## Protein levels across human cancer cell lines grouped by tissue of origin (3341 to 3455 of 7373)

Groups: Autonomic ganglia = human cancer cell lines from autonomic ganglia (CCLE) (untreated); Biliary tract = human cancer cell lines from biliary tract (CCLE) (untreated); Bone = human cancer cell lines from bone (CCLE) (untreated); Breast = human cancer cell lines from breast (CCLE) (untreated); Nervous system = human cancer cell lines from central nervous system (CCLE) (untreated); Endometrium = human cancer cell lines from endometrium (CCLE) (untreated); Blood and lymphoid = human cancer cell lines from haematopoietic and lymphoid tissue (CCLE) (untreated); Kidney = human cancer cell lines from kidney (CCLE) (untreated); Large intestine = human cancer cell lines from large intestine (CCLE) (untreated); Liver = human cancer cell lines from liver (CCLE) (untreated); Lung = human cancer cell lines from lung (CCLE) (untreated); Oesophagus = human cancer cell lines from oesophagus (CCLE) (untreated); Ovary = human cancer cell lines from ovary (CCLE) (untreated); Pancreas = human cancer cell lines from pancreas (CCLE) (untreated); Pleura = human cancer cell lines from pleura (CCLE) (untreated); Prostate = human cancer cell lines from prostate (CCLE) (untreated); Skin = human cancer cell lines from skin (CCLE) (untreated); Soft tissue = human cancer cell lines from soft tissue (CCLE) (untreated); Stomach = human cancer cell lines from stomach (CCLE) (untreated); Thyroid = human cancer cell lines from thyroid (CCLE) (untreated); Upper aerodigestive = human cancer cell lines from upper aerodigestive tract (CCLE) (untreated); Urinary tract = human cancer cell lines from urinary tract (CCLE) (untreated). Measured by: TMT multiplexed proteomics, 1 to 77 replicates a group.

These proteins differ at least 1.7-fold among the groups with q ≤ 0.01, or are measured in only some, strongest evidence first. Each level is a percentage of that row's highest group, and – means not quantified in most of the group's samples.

symbol	name	Autonomic ganglia	Biliary tract	Bone	Breast	Nervous system	Endometrium	Blood and lymphoid	Kidney	Large intestine	Liver	Lung	Oesophagus	Ovary	Pancreas	Pleura	Prostate	Skin	Soft tissue	Stomach	Thyroid	Upper aerodigestive	Urinary tract
PUS1	Pseudouridylate synthase 1 homolog	95	47	83	53	44	61	90	67	100	78	72	63	63	72	66	53	55	71	71	50	56	60
BUD13	BUD13 homolog	66	36	100	68	49	86	96	50	72	68	72	85	67	67	56	82	53	61	74	47	76	85
LRRC8C	Volume-regulated anion channel subunit LRRC8C	–	–	22	25	34	26	31	33	17	19	36	52	31	34	66	16	33	40	37	100	53	34
WASH2P	WAS protein family homolog 2	90	44	61	66	60	51	100	88	78	52	67	54	57	62	76	74	76	55	81	56	50	61
OPHN1	Oligophrenin-1	–	–	51	70	57	76	27	48	44	42	50	55	65	50	100	27	46	33	63	–	55	65
ZC3HAV1L	Zinc finger CCCH-type antiviral protein 1-like	61	33	58	39	19	45	57	58	31	41	44	32	30	38	40	38	54	100	28	28	19	38
MEMO1	Protein MEMO1	52	40	58	64	43	57	96	66	68	49	60	55	64	58	100	61	66	58	66	65	51	59
POLR1D		64	61	88	44	41	54	100	41	57	49	60	58	52	54	38	87	66	53	47	37	55	52
LPIN1	Phosphatidate phosphatase LPIN1	39	33	25	26	36	25	33	39	24	27	31	26	28	30	100	38	46	35	32	31	20	25
TOP2B	DNA topoisomerase 2-beta	27	75	62	71	73	83	100	50	69	75	69	67	73	63	72	61	69	70	75	74	55	77
SSR3	Translocon-associated protein subunit gamma	86	58	50	50	92	61	25	56	43	57	47	39	53	45	65	52	59	62	41	100	51	55
CRIPT	Cysteine-rich PDZ-binding protein	60	24	50	55	52	53	100	37	59	50	58	62	45	64	49	63	70	50	60	31	49	50
GALNT14	Polypeptide N-acetylgalactosaminyltransferase 14	–	7	15	13	–	10	–	100	11	11	14	–	14	26	20	9	12	–	–	–	49	14
CERS4	Ceramide synthase 4	–	–	37	37	49	44	22	29	21	49	23	37	32	21	42	46	29	18	–	11	100	19
APPL1	DCC-interacting protein 13-alpha	36	57	41	67	64	69	79	58	59	61	59	44	54	39	68	71	67	100	70	97	37	54
COQ9	Ubiquinone biosynthesis protein COQ9, mitochondrial	56	100	47	38	31	46	26	35	48	36	39	50	43	45	37	46	37	38	35	24	41	31
PRPSAP2	Phosphoribosyl pyrophosphate synthase-associated protein 2	33	82	45	70	54	55	100	77	75	62	70	64	48	50	91	51	65	73	80	56	50	56
DIABLO	Diablo IAP-binding mitochondrial protein	100	100	71	59	66	82	41	64	69	70	73	81	65	68	67	79	60	60	61	66	63	71
ECE2		40	27	39	60	40	73	100	69	50	47	53	64	57	39	38	51	59	61	50	65	48	44
DHCR24	Delta(24)-sterol reductase	38	100	61	58	57	44	32	78	33	95	39	40	61	42	45	35	27	26	40	37	76	45
KLF4	Krueppel-like factor 4	–	–	11	27	–	27	8	–	31	–	26	43	30	24	–	24	16	67	100	24	74	35
NSA2	Ribosome biogenesis protein NSA2 homolog	73	76	68	62	68	86	43	73	59	92	75	81	67	62	100	60	72	76	72	84	96	67
TMEM30B	Cell cycle control protein 50B	–	20	–	36	12	11	–	–	43	16	20	45	29	47	12	–	–	–	46	16	100	24
THOC6	THO complex subunit 6	80	52	100	54	49	69	74	47	53	64	67	76	60	61	41	70	49	59	62	51	68	64
CNN1	Calponin-1	29	52	94	26	40	23	23	21	20	100	24	25	30	22	38	18	22	52	15	50	26	18
SSU72	RNA polymerase II subunit A C-terminal domain phosphatase SSU72	80	80	60	64	53	68	100	47	67	68	72	68	67	68	50	66	60	76	64	41	57	56
KATNAL1	Katanin p60 ATPase-containing subunit A-like 1	–	46	100	46	68	41	39	60	25	40	54	37	39	30	64	29	62	53	26	43	36	47
LRBA	Lipopolysaccharide-responsive and beige-like anchor protein	51	67	35	82	48	64	62	86	100	53	66	58	77	71	72	59	48	64	95	47	48	52
DNM1	Dynamin-1	47	54	23	16	40	28	18	100	22	20	27	21	17	25	29	25	14	18	15	42	23	21
MMTAG2	Multiple myeloma tumor-associated protein 2	100	36	66	52	31	67	62	42	44	68	47	62	57	51	31	66	35	36	49	24	54	39
CBX2	Chromobox protein homolog 2	100	22	78	30	28	38	42	18	24	50	32	33	36	23	19	19	27	54	20	16	22	39
NOSIP	Nitric oxide synthase-interacting protein	71	40	87	57	39	54	100	48	56	60	50	62	61	52	53	45	52	42	65	78	43	55
MCUB	Calcium uniporter regulatory subunit MCUb, mitochondrial	51	100	48	71	79	51	38	47	56	35	62	57	51	67	70	66	30	69	36	84	60	77
ERH	Enhancer of rudimentary homolog	58	58	100	51	52	72	90	40	53	56	61	72	59	54	32	66	49	52	49	40	86	63
PRKAR2A	cAMP-dependent protein kinase type II-alpha regulatory subunit	44	64	66	71	87	76	48	54	72	79	71	64	58	63	87	100	67	68	79	89	44	54
SLC20A2	Sodium-dependent phosphate transporter 2	31	58	37	58	47	66	28	27	54	59	38	74	70	50	29	36	41	41	48	48	100	44
UBN2	Ubinuclein-2	100	42	62	68	45	86	76	49	76	66	62	80	68	58	35	77	56	62	63	24	69	74
MGME1	Mitochondrial genome maintenance exonuclease 1	93	100	78	50	52	84	42	53	50	75	60	81	58	72	51	56	60	77	49	100	78	83
ATP23	Mitochondrial inner membrane protease ATP23 homolog	19	66	97	66	49	51	100	47	64	66	61	43	65	53	44	47	46	94	48	32	57	48
TADA3	Transcriptional adapter 3	70	73	88	69	58	73	100	48	74	72	67	87	71	73	49	65	73	61	69	40	63	80
VAV3	Guanine nucleotide exchange factor VAV3	10	–	11	–	18	18	100	–	–	–	–	–	–	–	–	16	–	32	–	15	–	–
GPAA1	GPI-anchor transamidase component GPAA1	45	96	51	80	97	63	43	80	58	74	68	66	75	74	72	59	80	67	61	76	100	76
TAB3	TGF-beta-activated kinase 1 and MAP3K7-binding protein 3	55	30	46	72	51	50	100	64	60	65	50	60	41	50	71	62	74	38	60	57	53	67
IDS	Iduronate 2-sulfatase	52	83	20	38	100	28	23	27	29	23	36	37	29	55	52	43	34	17	25	34	33	31
VTCN1	V-set domain-containing T-cell activation inhibitor 1	–	–	12	100	–	–	–	15	21	–	13	36	–	–	–	–	–	–	10	–	33	–
KDM3A	Lysine-specific demethylase 3A	43	100	45	56	49	48	90	51	59	64	55	59	61	53	44	43	59	49	55	46	53	59
SCAMP3	Secretory carrier-associated membrane protein 3	99	82	64	76	97	61	57	87	59	64	72	60	61	69	54	78	100	52	73	38	58	68
GPR89B	Golgi pH regulator B	54	95	56	87	97	67	42	74	70	88	73	61	100	79	75	81	71	59	63	84	81	81
SAMD4A	Protein Smaug homolog 1	–	–	28	23	33	22	14	20	22	23	26	21	29	25	80	32	36	40	21	100	24	22
XPNPEP1	Xaa-Pro aminopeptidase 1	71	49	52	56	53	56	96	100	79	51	53	43	55	44	42	48	71	66	79	49	39	47
MICALL1	MICAL-like protein 1	39	33	70	73	75	78	57	67	54	53	54	99	58	63	91	55	88	71	67	73	100	94
PGPEP1	Pyroglutamyl-peptidase 1	47	–	28	36	44	52	100	60	64	61	–	22	37	73	30	40	55	37	53	31	26	29
ANP32E	Acidic leucine-rich nuclear phosphoprotein 32 family member E	37	56	100	39	35	61	93	45	50	53	64	38	48	50	33	61	47	65	40	28	32	38
ALYREF	THO complex subunit 4	99	54	63	63	53	63	100	55	59	67	64	66	59	62	37	56	55	65	69	50	73	64
IFT27	Intraflagellar transport protein 27 homolog	51	31	52	43	54	37	100	67	45	37	55	35	49	47	41	76	64	30	37	41	33	36
CYB5R2	NADH-cytochrome b5 reductase 2	61	17	11	30	22	27	30	16	48	24	31	24	100	42	64	25	62	18	56	72	32	31
PPP2R2B	Serine/threonine-protein phosphatase 2A 55 kDa regulatory subunit B beta isoform	75	41	71	54	43	43	100	61	64	42	57	62	59	44	60	44	66	62	56	46	35	52
SIPA1L1	Signal-induced proliferation-associated 1-like protein 1	45	49	75	60	61	82	36	36	62	47	65	68	61	73	52	57	45	62	66	100	84	62
NME2	Nucleoside diphosphate kinase B	100	45	67	51	44	56	78	63	54	49	57	42	46	45	52	78	63	59	46	46	38	38
CAMSAP2	Calmodulin-regulated spectrin-associated protein 2	100	68	72	54	70	53	36	93	44	46	59	61	58	64	76	53	72	58	59	90	68	60
TMEM201	Transmembrane protein 201	51	100	68	68	81	68	46	61	58	73	62	61	77	74	59	74	100	88	66	83	91	74
ASAH1	Acid ceramidase	39	87	32	40	54	66	40	47	45	38	37	32	36	36	20	66	100	29	36	29	29	31
CD33	Myeloid cell surface antigen CD33	24	–	26	–	53	25	100	–	–	–	–	24	23	18	–	–	–	29	–	79	–	23
MANSC1	MANSC domain-containing protein 1	27	23	24	34	38	23	20	19	57	37	35	19	30	90	19	100	19	24	44	43	37	39
DNMT3A	DNA (cytosine-5)-methyltransferase 3A	87	71	100	45	47	85	54	37	36	72	48	66	67	45	29	61	52	79	28	25	45	53
LPAR1	Lysophosphatidic acid receptor 1	–	–	16	5	–	–	–	–	–	–	–	9	–	–	100	10	–	6	–	–	21	–
USP6NL	USP6 N-terminal-like protein	83	61	75	70	57	97	45	54	89	73	62	75	70	100	39	70	56	63	96	50	80	86
GPATCH4	G patch domain-containing protein 4	100	53	74	42	31	55	71	32	48	58	54	75	54	41	33	78	58	52	46	27	55	46
SORD	Sorbitol dehydrogenase	82	32	100	40	29	37	74	52	74	44	46	50	37	42	48	67	51	50	80	57	37	34
HOXC10	Homeobox protein Hox-C10	–	–	89	–	41	33	14	47	–	–	–	–	–	24	29	–	–	100	77	–	36	–
BRD3	Bromodomain-containing protein 3	100	42	60	51	41	35	66	38	46	70	53	69	44	44	33	58	38	56	39	58	60	69
AP1S1	AP-1 complex subunit sigma-1A	42	54	34	76	70	54	40	77	61	58	60	57	56	62	100	66	45	70	71	54	53	59
ZNF655	Zinc finger protein 655	45	41	77	41	55	53	59	41	42	47	–	70	47	44	33	12	53	66	41	44	100	69
TUT4	Terminal uridylyltransferase 4	51	64	66	57	56	54	100	62	55	71	63	54	65	57	39	50	55	72	45	83	51	66
PUF60	Poly(U)-binding-splicing factor PUF60	71	86	100	62	60	83	54	50	50	60	62	78	78	64	72	73	58	65	56	56	62	63
IMPA1	Inositol monophosphatase 1	86	49	75	53	47	48	97	81	60	55	74	38	54	68	81	81	100	54	51	59	46	59
PNMA2	Paraneoplastic antigen Ma2	–	27	100	31	46	33	22	45	46	44	41	22	34	36	57	41	26	30	39	25	32	28
GFPT1	Glutamine--fructose-6-phosphate aminotransferase [isomerizing] 1	33	39	36	51	47	43	49	100	80	48	48	36	53	56	86	50	52	54	66	58	31	32
SIT1	Signaling threshold-regulating transmembrane adapter 1	100	–	59	–	–	–	–	–	–	–	–	–	–	–	63	–	–	40	–	27	–	–
SMIM20	Small integral membrane protein 20	82	57	58	55	89	91	40	85	72	100	79	52	86	74	71	97	61	65	68	56	54	62
ZMAT5	Zinc finger matrin-type protein 5	–	–	69	58	43	54	100	42	60	62	62	67	57	64	32	62	59	53	58	36	65	64
SP110	Sp110 nuclear body protein	47	100	39	52	52	28	50	50	30	41	39	51	34	55	80	25	61	29	38	39	81	60
HS1BP3	HCLS1-binding protein 3	64	48	34	40	45	42	44	83	52	49	44	31	37	50	100	51	71	61	49	33	33	35
VAC14	Protein VAC14 homolog	32	27	25	42	53	33	34	50	46	39	40	32	33	42	100	29	45	38	41	77	38	38
KDM2A	Lysine-specific demethylase 2A	38	62	63	73	57	67	64	51	63	81	63	85	78	67	48	78	48	48	71	66	100	74
NAV1	Neuron navigator 1	40	50	63	53	64	32	25	49	28	24	34	29	37	35	48	67	60	100	39	77	34	57
TMED10	Transmembrane emp24 domain-containing protein 10	85	99	54	85	81	85	48	50	67	72	74	66	71	87	71	80	69	78	85	71	100	73
MATN2	Matrilin-2	10	29	19	15	22	15	9	40	10	19	13	36	15	20	100	–	12	17	19	14	26	16
PTDSS2	Phosphatidylserine synthase 2	26	–	57	63	78	62	45	71	65	61	72	65	80	68	83	46	74	100	54	98	85	71
CIAO2A	Cytosolic iron-sulfur assembly component 2A	65	62	68	67	55	52	100	71	82	59	59	59	54	62	40	56	67	53	59	48	50	48
RNF2	E3 ubiquitin-protein ligase RING2	100	29	96	47	44	87	59	49	53	64	56	59	55	56	25	58	64	60	60	32	55	72
MTMR12	Myotubularin-related protein 12	–	65	34	55	48	36	73	49	51	45	46	35	41	44	100	43	48	37	48	70	37	34
LRP6	Low-density lipoprotein receptor-related protein 6	74	79	100	53	49	90	36	52	54	66	60	51	70	55	37	51	49	85	59	49	46	57
EMSY	BRCA2-interacting transcriptional repressor EMSY	47	33	100	60	46	82	57	38	52	49	54	75	57	60	38	84	44	58	54	43	56	60
GPSM1	G-protein-signaling modulator 1	71	24	100	28	36	25	27	30	22	28	30	26	28	24	77	36	34	66	35	50	21	26
NCOA7	Nuclear receptor coactivator 7	100	38	50	60	53	47	84	44	50	46	65	60	52	57	68	54	70	30	61	52	41	71
IDI1	Isopentenyl-diphosphate Delta-isomerase 1	90	38	65	72	37	72	100	58	62	79	69	49	59	58	54	75	67	57	56	27	47	57
ATP5F1D	ATP synthase F(1) complex subunit delta, mitochondrial	64	57	59	54	36	50	100	42	55	46	50	57	55	59	41	74	52	50	48	31	55	50
RPS4Y1	Small ribosomal subunit protein eS4, Y isoform 1	–	100	14	13	23	12	54	20	15	26	16	16	13	13	27	65	27	20	20	11	23	18
RELA	RELA protein	75	33	60	75	55	52	100	67	61	62	61	53	55	55	76	63	62	49	72	78	58	65
SCARB1	Scavenger receptor class B member 1	36	–	40	57	41	63	44	98	51	54	41	45	40	58	96	74	100	79	51	26	41	41
FOXK2	Forkhead box protein K2	100	35	80	55	43	63	57	37	41	48	50	51	45	41	44	64	46	56	35	30	63	55
BCL2L1	Bcl-2-like protein 1	50	95	38	60	62	58	43	100	76	85	64	61	84	72	64	50	38	57	80	66	79	72
SLC39A10	Zinc transporter ZIP10	62	100	46	36	42	65	30	50	32	42	44	56	45	43	60	44	40	47	33	34	39	44
ARMT1	Damage-control phosphatase ARMT1	33	54	62	67	51	58	91	100	72	67	54	42	55	47	53	44	67	68	73	69	40	45
CWC25	Pre-mRNA-splicing factor CWC25 homolog	57	97	45	57	54	68	84	67	72	69	69	100	62	74	52	60	65	57	69	31	91	66
CMTM7	CKLF-like MARVEL transmembrane domain-containing protein 7	–	–	18	–	39	73	43	35	–	37	–	38	49	68	71	33	97	87	38	100	52	–
METAP2	Methionine aminopeptidase 2	49	39	60	44	44	38	100	69	52	50	53	47	58	41	35	42	46	54	51	37	63	55
CORO2B	Coronin-2B	–	–	21	15	57	17	12	18	18	10	18	12	21	14	32	10	27	15	10	100	21	–
COPZ2	Coatomer subunit zeta-2	79	–	12	19	64	18	16	26	17	18	–	21	25	25	90	16	39	10	15	100	36	15
TTC13	Tetratricopeptide repeat protein 13	–	77	56	54	79	59	40	52	51	63	58	59	64	68	27	66	65	70	49	100	62	57
COMMD3	COMM domain-containing protein 3	68	36	48	61	57	54	100	69	50	58	68	55	68	53	58	53	65	47	49	80	43	59
MARK2	Serine/threonine-protein kinase MARK2	47	55	49	73	54	72	56	63	77	56	56	69	68	71	54	46	47	50	73	70	100	61
TAOK3	Serine/threonine-protein kinase TAO3	49	34	34	58	43	26	71	51	48	39	43	50	34	62	100	41	57	28	46	60	50	59
ZFTRAF1	Zinc finger TRAF-type-containing protein 1	49	48	49	40	46	41	26	39	31	42	39	41	58	42	100	30	37	40	43	52	41	40